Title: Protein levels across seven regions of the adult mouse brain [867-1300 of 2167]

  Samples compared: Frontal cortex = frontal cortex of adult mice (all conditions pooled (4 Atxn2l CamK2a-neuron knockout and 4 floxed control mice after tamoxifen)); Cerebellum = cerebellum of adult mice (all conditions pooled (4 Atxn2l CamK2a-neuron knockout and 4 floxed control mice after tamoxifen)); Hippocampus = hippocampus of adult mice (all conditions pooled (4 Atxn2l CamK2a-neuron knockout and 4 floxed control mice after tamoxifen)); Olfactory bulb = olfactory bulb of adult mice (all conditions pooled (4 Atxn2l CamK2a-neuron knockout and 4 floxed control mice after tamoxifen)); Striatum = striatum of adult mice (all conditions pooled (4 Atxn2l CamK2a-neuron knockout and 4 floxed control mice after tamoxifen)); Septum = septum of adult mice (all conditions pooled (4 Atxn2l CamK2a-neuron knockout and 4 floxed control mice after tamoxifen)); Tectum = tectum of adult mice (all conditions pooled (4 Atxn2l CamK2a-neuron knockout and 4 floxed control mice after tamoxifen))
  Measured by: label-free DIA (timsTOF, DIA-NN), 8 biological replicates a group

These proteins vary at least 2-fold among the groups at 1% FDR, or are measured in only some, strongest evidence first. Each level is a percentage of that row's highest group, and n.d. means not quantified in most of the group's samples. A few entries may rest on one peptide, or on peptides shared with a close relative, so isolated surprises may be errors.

gene name	protein	matched species	Frontal cortex	Cerebellum	Hippocampus	Olfactory bulb	Striatum	Septum	Tectum
KLC3			n.d.	n.d.	29	100	21	55	27
AUH			48	100	52	60	60	57	82
GABPA			42	100	43	64	40	47	42
IMPACT			55	31	63	58	93	65	100
ODF2			31	100	40	38	45	86	41
HECW1			100	41	58	39	63	48	57
TIA1			62	78	63	100	42	52	31
PIP5K1C			100	50	92	78	78	71	59
CDH8			73	27	100	37	83	74	58
FRMPD4			52	48	87	47	62	100	41
PFKL			76	39	100	57	76	88	60
SSRP1			52	100	53	79	46	54	54
RIMS3			80	68	33	51	83	33	100
MPRIP			55	100	49	50	45	44	48
H1-0			22	100	18	36	23	31	27
CYP46A1			100	28	73	79	95	84	62
PRKCH			34	n.d.	26	35	100	26	38
PEAK1			56	52	100	34	58	66	49
RNF2			59	96	70	100	50	66	45
PPFIA2			73	44	100	85	61	70	51
ERF			100	24	92	92	64	57	36
PDS5A			50	100	51	69	49	59	50
NGB			36	n.d.	30	35	100	100	93
SBNO1			74	100	61	65	47	50	50
ANO8			44	100	28	31	45	31	65
SLC12A5			97	100	69	62	59	49	97
ZNF687			34	100	37	53	34	37	45
CELF2			100	50	83	95	52	73	33
NRG3			81	26	100	69	76	68	75
GALNT16			58	36	81	60	95	100	82
HPF1			46	100	54	79	46	30	48
ADCY8			45	51	46	68	56	34	100
PTPRT			100	42	64	81	58	59	70
CDH9			75	n.d.	100	47	35	41	24
CAMKK2			100	67	57	54	54	44	38
KCNH2			46	53	36	100	74	49	92
CRHBP			58	n.d.	100	30	34	57	26
IWS1			54	100	48	79	45	44	45
LACTB			100	45	74	79	71	57	52
CDC42SE2			73	31	92	90	74	100	59
GFAP			38	51	88	52	68	100	100
ABLIM2			83	100	70	43	65	58	74
ANP32E			54	100	42	99	45	53	46
ARC			100	22	54	37	33	29	19
ZNF207			40	100	38	58	43	45	47
TBC1D1			57	77	83	100	38	49	50
ZBTB20			33	56	85	61	56	100	43
XAB2			49	100	51	59	50	50	45
LGALS1			48	100	55	48	29	71	41
TOP1			62	100	57	92	55	52	49
PPP3CB			86	39	100	63	58	74	48
HECW2			100	47	54	64	80	50	67
SIN3A			52	100	58	79	45	54	45
ADD2			95	43	100	80	82	80	73
SLC12A4			36	100	37	52	41	81	48
SERPINE2			52	35	56	100	71	59	87
SF3B3			45	100	51	74	57	60	46
DPF1			74	40	80	100	50	56	36
TOMM34			61	44	84	42	65	100	60
SMARCA2			53	100	52	51	47	49	48
ELMO2			63	74	100	67	39	66	40
BRD1			38	100	50	80	26	45	36
KCNB2			52	n.d.	49	100	32	34	39
KMT2A			40	100	41	62	43	51	49
CNTNAP2			70	70	51	39	72	56	100
MSH2			45	100	44	59	45	43	49
DIRAS2			100	57	84	47	96	82	75
ETNPPL			31	100	25	27	63	65	88
PDLIM3			38	31	44	100	32	22	31
ADCY3			91	34	100	84	82	59	88
CORO6			66	75	39	61	60	27	100
TMEM62			43	100	37	41	43	38	44
RCAN1			100	40	84	53	82	83	55
KAZN			68	59	43	84	86	58	100
OPLAH			66	100	74	47	72	78	65
SF3B6			49	100	45	57	45	43	45
INPP5J			40	83	43	100	47	35	42
NT5C1A			46	100	57	36	60	52	83
PPFIA3			100	44	84	57	70	69	58
SLC39A10			100	37	87	74	76	73	92
PIAS4			54	100	49	78	38	40	45
CPT2			52	97	42	63	78	93	100
KCNAB1			64	100	59	43	77	47	65
PRPF4			59	100	52	68	50	50	53
CACNB2			58	32	100	47	63	88	45
RAB3C			79	35	100	72	70	60	68
COCH			48	22	28	50	48	100	29
STK10			40	100	40	46	45	59	61
ATP11C			24	35	31	27	35	100	37
HSPH1			81	42	77	59	97	100	82
ANKS1A			46	62	47	100	47	47	50
BRD9			35	100	37	47	36	39	47
HNRNPLL			62	100	60	75	49	54	52
NLN			79	42	64	100	71	75	57
PLCD3			40	100	38	35	35	37	46
LRFN5			99	n.d.	76	47	93	78	100
API5			50	100	58	71	48	53	50
IGLON5			46	82	43	55	66	47	100
MRAS			100	48	83	59	59	54	58
NMT2			100	49	90	91	86	70	60
HTRA1			59	49	62	46	99	100	79
COBLL1			41	80	34	47	47	100	60
GNAZ			91	38	85	64	100	85	80
ZNF365			100	n.d.	85	48	46	37	40
STARD10			66	100	29	86	89	52	81
ANXA11			75	50	88	53	49	100	39
ATPAF1			74	66	49	77	86	44	100
ITIH1			22	32	26	26	24	100	40
ZCCHC8			53	100	48	81	42	42	38
SF3A1			57	100	50	77	49	55	50
PRICKLE1			100	35	81	66	65	50	55
GNG12			60	69	52	38	83	100	84
HDAC2			59	100	61	96	56	65	48
PPFIBP2			36	54	40	48	63	100	60
PDE11A			35	33	100	35	47	50	46
TMEM132B	Transmembrane protein 132B	Canis lupus	76	n.d.	100	52	49	52	32
ARHGDIA			82	50	81	68	100	93	87
MEST			38	22	26	60	66	100	48
JCAD			100	34	44	47	50	21	31
LPGAT1			54	100	46	48	48	34	53
RNF141			65	41	100	75	73	64	45
SERPINC1			27	44	32	41	33	100	42
MYO1B			100	57	49	61	69	41	70
NOS1			43	100	79	61	53	62	62
TPH1			30	n.d.	52	48	64	49	100
NTM			100	67	63	59	55	41	52
KIRREL1			39	36	42	100	35	45	64
DBN1			86	40	100	71	58	81	42
HNRNPDL			71	100	61	74	49	50	46
DOCK5			45	59	51	56	83	100	92
PPIP5K2			45	41	39	52	56	47	100
GFRA1			39	n.d.	59	40	67	100	81
tmem200b	Uncharacterized protein tmem200b	Notothenia coriiceps	23	100	n.d.	n.d.	n.d.	n.d.	n.d.
BRD3			42	100	43	61	35	42	38
CAMK2G			100	48	67	52	73	54	79
MEF2D			99	99	89	100	55	54	43
PPFIA4			40	100	73	41	49	56	52
RBM4B			34	100	40	68	34	37	37
SLC7A14			67	54	100	30	78	99	82
KCNA2			58	73	34	39	59	45	100
NDRG1			49	76	46	47	97	99	100
NAB2			38	100	31	41	n.d.	36	n.d.
MARK2			100	51	82	68	68	63	47
ACAN			26	22	23	42	31	37	100
MEN1			51	100	42	67	45	39	43
PRUNE2			46	100	49	73	53	43	47
CRTAC1			54	33	97	100	56	81	41
fam177a1	Family with sequence similarity 177 member A1	Cyclopterus lumpus	62	54	63	48	100	100	99
ELAVL4			80	100	60	50	39	46	81
LSAMP			91	60	87	43	94	100	99
EP400			68	100	66	94	41	50	46
KIAA1549	KIAA1549	Nothobranchius korthausae	100	31	84	62	62	68	46
NUMB			100	63	51	75	65	47	55
SLC4A4			43	98	49	60	65	52	100
CYTH2			100	49	65	86	69	48	43
PLS1			54	67	41	61	80	72	100
KCNIP2			91	n.d.	100	70	72	72	22
STRIP2			70	100	43	86	61	42	37
TST			48	100	50	58	47	43	90
RYR3			70	33	100	58	84	82	49
CDC5L			65	100	52	84	45	44	52
DGKH			100	57	87	65	64	93	40
DHX15			51	100	53	79	54	54	48
CYGB			36	43	38	49	50	36	100
CTTNBP2			69	52	100	61	53	55	34
COL12A1			36	55	47	100	n.d.	32	29
TRMT6			54	100	54	68	51	57	46
ITSN2			100	46	93	67	61	54	60
TAF5			n.d.	100	n.d.	29	n.d.	23	30
GAA			29	33	44	34	71	100	61
ACSS3			n.d.	43	27	34	27	100	34
FAAH			74	42	100	45	34	58	37
HMGB2			36	100	43	51	38	43	36
PPP3CC			56	34	49	100	36	38	32
MTPN			100	41	91	69	87	80	55
UNC5C			71	66	100	53	49	62	45
FLNC			43	100	60	50	62	100	65
PACSIN2			53	45	53	100	60	57	66
MTMR10			53	79	47	66	100	81	95
HCN1			90	79	100	50	55	67	92
DIS3			33	100	35	46	40	42	35
U2SURP			61	100	64	71	50	51	50
NPTN			100	45	75	56	57	48	37
ZNF536			45	100	41	32	40	36	37
AMOTL1			28	27	28	34	100	41	67
NIPBL			49	100	48	79	47	49	51
ANKRD28			100	46	88	88	80	72	51
COL6A3			44	100	64	88	26	40	50
PTPRE			49	42	100	40	49	55	56
ZNF830			42	100	44	64	37	37	34
SPHKAP			61	100	83	58	35	59	43
UNC5D			100	29	84	65	86	85	90
SYT13			79	39	100	50	88	95	87
RGS7BP			100	57	73	49	61	40	60
DDX39A			50	100	48	76	49	50	44
JPH1			58	47	100	24	30	43	n.d.
RCC1			42	100	43	60	65	61	69
EXOC6			100	42	92	72	74	81	59
POLDIP3			53	100	51	84	51	56	46
AMPD2			35	45	43	100	52	49	60
COBL			100	n.d.	39	38	51	32	36
KCNQ2			82	43	90	48	93	100	93
SLC32A1			52	40	52	84	73	54	100
RMDN3			50	100	51	39	43	50	61
PITHD1			61	45	58	47	72	70	100
TMEM178A	Transmembrane protein 178A	Apteryx mantelli	79	58	100	33	79	51	37
UNC13A			92	69	100	51	64	54	47
ANXA4			37	100	45	48	41	68	49
PSME2			61	43	95	73	82	100	66
CCDC92			48	100	44	46	47	46	64
HYCC1			43	33	47	100	36	58	37
NAPEPLD			69	52	100	44	95	97	82
FUBP1			51	100	52	72	45	49	53
CPD			100	40	85	76	62	67	64
FAM171A2	Family with sequence similarity 171 member A2	Macaca nemestrina	100	47	96	62	98	62	72
CAPSL			n.d.	n.d.	22	100	n.d.	45	n.d.
ADHFE1			71	37	60	67	64	64	100
SLC12A7			26	33	36	100	38	66	n.d.
MYEF2			51	100	47	67	43	46	49
CRABP1			51	n.d.	32	100	99	64	63
PLXNA3			62	37	60	100	62	51	64
SFPQ			50	100	45	67	46	50	50
AP2B1			100	46	90	71	77	73	71
SLC6A3			35	n.d.	n.d.	21	100	n.d.	n.d.
IRF2BPL			61	100	59	76	48	49	49
TSGA10			38	n.d.	39	n.d.	55	100	44
EED			35	100	30	61	45	65	45
VAT1			43	46	35	48	100	86	85
DHX8			59	100	48	68	40	48	45
RALGPS1			92	47	100	67	70	78	65
MACROD2			100	38	85	74	87	96	73
SCAMP5			72	39	100	58	52	53	54
WIPF3			65	n.d.	100	57	37	83	18
FKBP4			50	100	53	55	75	70	82
LIMA1			45	66	49	100	44	54	56
RBM10			52	100	53	71	48	51	51
SUN2			57	100	41	80	49	45	56
GABPB1			27	100	n.d.	42	n.d.	n.d.	n.d.
RWDD2A			68	36	71	42	67	74	100
TERF2			35	100	35	77	33	33	44
THAP11			42	100	42	52	35	44	42
GPM6B			100	56	92	51	70	60	44
MYL6B			60	58	43	35	78	62	100
TSC22D3			60	33	59	48	75	58	100
PAXIP1			47	100	49	76	40	49	35
NEUROD2			33	100	66	n.d.	n.d.	40	n.d.
TPD52L2			57	54	54	100	61	48	62
C11orf96			49	41	68	100	54	61	59
KCTD6			55	45	100	52	60	80	40
H1-4			14	100	20	31	20	37	33
DNAJB5			100	42	94	95	49	59	41
RSF1			48	100	52	82	53	69	50
SNX10			86	36	100	80	73	82	58
SLC1A3			47	100	52	52	47	63	35
MSH6			48	100	53	62	44	38	53
ARHGAP17			45	46	49	100	57	68	57
SLC6A11			30	20	25	64	78	48	100
CNRIP1			99	45	100	79	71	96	59
HDAC1			40	100	55	67	41	75	47
RTN4RL2			100	n.d.	96	56	41	83	32
LINGO3			33	100	24	20	56	39	30
GPX3			24	42	25	34	64	100	64
BBS7			50	41	46	100	80	79	59
ATP1A2			57	86	51	50	70	58	100
DDX39B			48	100	54	70	69	71	63
ANTXR1			49	55	52	39	80	74	100
CELF6			75	26	85	79	84	46	100
RYR1			n.d.	100	n.d.	25	n.d.	n.d.	n.d.
TFIP11			53	100	54	78	48	57	57
CA10			87	100	37	43	63	44	53
FUS			70	100	66	87	50	49	49
CHTOP			46	100	40	73	47	55	47
CXXC1			56	100	53	71	55	49	40
FTH1			66	38	66	72	100	70	85
FBXO2			59	43	78	45	63	59	100
EFHD1			39	48	40	36	74	81	100
GRB10			53	49	44	45	98	92	100
FRRS1L			88	79	100	52	63	61	42
WIZ			35	100	44	74	41	46	38
GRIP2			74	41	47	100	74	63	82
INTS4			66	100	59	67	44	50	43
LRP8			61	62	66	100	48	85	39
ELAVL1			60	100	51	72	47	55	57
DYNLT1			27	46	35	100	43	46	44
SLC4A10			100	84	75	57	39	70	49
PGBD5			95	61	100	80	53	63	40
DMAP1			54	100	46	69	40	45	45
RNPS1			45	100	49	63	43	48	46
ACAP3			86	66	100	55	58	81	44
SRSF4			45	100	43	61	39	41	43
PUM3			36	100	51	56	49	55	49
BRD8			50	100	51	70	43	47	50
DUSP15			29	89	31	29	79	59	100
LRCH2			79	50	87	100	66	94	50
SEPTIN5			100	42	85	62	81	56	60
CRNKL1			53	100	57	69	43	49	51
ADGRG1			34	35	35	63	82	91	100
HCN2			55	61	36	41	67	43	100
GMPR			70	43	100	52	84	81	87
SLC4A7			68	68	100	64	40	65	48
RHOC			54	100	40	98	38	54	62
PRKAG2			71	40	100	57	77	85	56
CES1			55	29	56	55	57	100	58
C2CD2L			100	43	88	85	89	79	51
ZNF330			75	47	84	76	97	100	92
ZNF185			n.d.	18	13	n.d.	n.d.	100	n.d.
F2			19	55	21	25	51	100	52
CSMD3			100	41	94	87	75	73	82
SEMA7A			64	100	40	57	65	44	74
ARHGAP20			86	100	62	71	61	46	36
TAF6			59	100	46	69	39	38	38
FKBP5			57	40	100	71	67	88	59
LRRC4B			72	45	100	86	64	70	57
USP6NL			40	100	35	39	36	56	46
ENPP6			44	73	45	39	85	100	83
GPR162			100	58	81	98	43	42	55
FAT3			100	41	54	86	65	56	70
EFNA3			50	20	38	100	50	53	51
PLCXD3			43	80	61	100	80	80	70
POLR2B			48	100	53	68	49	48	51
RBP1			42	40	53	67	50	100	44
LMO4			89	26	100	58	39	41	39
PTPN3			75	42	100	47	76	86	48
KAT8			43	100	50	71	46	55	49
SENP7			46	100	45	60	46	39	50
DNAJC9			43	100	55	92	61	66	62
LZTS1			75	n.d.	42	71	45	100	25
SRF			91	81	95	100	77	77	42
RTF1			70	100	61	86	50	61	47
CDS1			33	100	30	22	19	23	27
RNF112			78	50	100	38	65	60	52
ERLIN2			43	100	50	72	75	75	74
GABRB3			100	45	93	85	41	55	46
WDR35			42	47	50	100	49	85	55
ENC1			88	n.d.	100	35	n.d.	67	n.d.
ACAD8			42	87	59	60	45	100	49
RALGPS2			48	48	64	100	51	57	42
PHKA1			71	100	81	44	69	52	89
KHDRBS1			56	78	54	100	48	46	57
CMIP			96	42	76	100	84	78	75
BGN			43	100	71	86	14	91	37
PDE9A			22	100	28	58	46	48	61
GABRA4			72	n.d.	53	41	100	45	43
SUMO2			46	100	43	68	34	45	35
RIPOR1			88	46	100	80	81	85	77
FBXO10			56	40	57	60	100	95	81
RIF1			n.d.	100	36	50	35	44	38
CBL			81	50	98	79	82	100	76
LAMA1			45	100	50	53	54	68	74
EWSR1			60	93	71	100	47	55	49
FAM171B	Protein FAM171B isoform X2	Erinaceus europaeus	99	34	100	96	69	62	68
NFATC1			33	70	49	100	53	71	46
TRA2A			70	100	55	91	45	51	66
ODAD4			n.d.	n.d.	n.d.	31	53	100	34
GPX5			34	53	41	28	56	100	73
HSPA13			77	46	68	65	93	100	94
TCF20			81	49	85	100	69	64	64
ING3			51	100	50	57	43	45	41
NHSL2			65	73	93	55	78	100	43
GSG1L			100	n.d.	34	33	34	n.d.	n.d.
ABHD16A			45	100	32	48	47	43	49
GRK5			40	49	28	37	60	100	36
GTF3C1			48	100	49	63	53	56	55
KCNAB2			75	47	78	48	69	64	100
TTLL5			100	11	n.d.	n.d.	79	48	62
SNRPD2			58	100	52	73	46	54	54
GPT			85	92	80	43	96	97	100
LYPD1			51	21	74	32	59	100	50
KANSL3			36	100	31	57	41	33	38
MORC2			60	100	46	80	45	49	44
CSAD			39	100	37	40	38	50	49
LARP6			100	53	93	45	84	81	95
COL6A1			43	100	56	77	n.d.	36	61
NXN			48	100	35	83	51	93	68
LRCH1			50	82	44	58	93	70	100
KDM1A			45	100	58	77	48	64	52
SH3RF3			100	n.d.	73	46	55	69	34
CRIPT			36	100	44	58	45	49	45
MTAP			49	93	53	47	68	79	100
ATP6V1C2			74	32	100	61	98	92	66
EPHA6			46	n.d.	100	42	45	94	36
RBBP5			50	100	61	74	49	46	43
GSDME			59	92	35	55	84	62	100
RASGRP1			85	n.d.	100	66	69	75	36
CTDSPL2			n.d.	100	31	57	n.d.	n.d.	n.d.
DDX23			58	100	56	69	49	62	56
SART3			55	100	56	70	47	57	45
ASIC1			88	61	44	70	73	47	100
ZMYND11			51	100	57	77	53	48	50
XKR7			28	100	n.d.	n.d.	31	n.d.	n.d.
HSDL2			46	100	48	66	60	57	76
CFAP300	Cilia- and flagella-associated protein 300	Monodelphis domestica	39	30	58	100	52	79	47
PADI2			48	77	56	55	86	90	100
ARHGEF17			67	48	100	68	67	84	73
PAK6			87	n.d.	85	100	50	59	39
RPA1			47	100	48	48	57	58	56
MAP4			47	100	81	70	71	80	85
DAZAP1			51	100	50	64	49	57	50
COL18A1			40	97	37	45	37	100	44
SNCG			14	55	10	15	43	79	100
CDIP1			38	34	76	42	84	100	58
TCP11L1			47	100	58	58	72	63	77
ATP1B2			51	100	50	36	71	65	88
BCL11B			52	n.d.	62	100	55	25	n.d.
RBMX			62	100	61	79	49	44	48
WDR5			45	100	40	60	43	52	52
GABRA1			83	73	64	72	63	42	100
THEM4			58	100	71	46	59	59	54
RGL3			n.d.	100	n.d.	22	n.d.	n.d.	n.d.
SYTL2			100	24	43	37	49	38	62
PPP2R2A			100	42	71	64	89	68	64
GNA12			53	83	56	46	89	78	100
SMC6			45	100	44	56	46	50	56
tmem145	Transmembrane protein 145 isoform X2	Carassius auratus	49	100	40	45	40	33	68
POP7			58	61	56	100	31	36	62
SF3B4			64	100	63	81	49	59	53
ACHE			69	40	44	77	100	56	76
GNPDA1			53	49	77	51	100	93	74
GNG2			90	32	81	30	75	100	74
BCAS2			58	100	49	70	57	64	59
MYO16			32	28	29	100	n.d.	n.d.	n.d.
AKAP13			50	45	72	100	69	67	51
ZNF512			42	100	43	89	67	55	61
SNX9			45	86	48	100	70	93	59
COL14A1			n.d.	37	n.d.	31	n.d.	100	n.d.
SEMA5A			36	38	78	49	93	100	61
HNRNPF			64	100	58	69	48	61	51
GNG3			100	68	80	47	70	55	75
LMO3			72	n.d.	71	100	n.d.	41	43
NACC2			55	100	40	87	57	51	88
DIRAS1			74	66	63	70	72	49	100
FAM131B	Family with sequence similarity 131 member B	Papio anubis	62	100	54	63	67	55	48
RDH5			n.d.	21	n.d.	n.d.	n.d.	100	n.d.
INTS6			59	100	61	75	47	68	54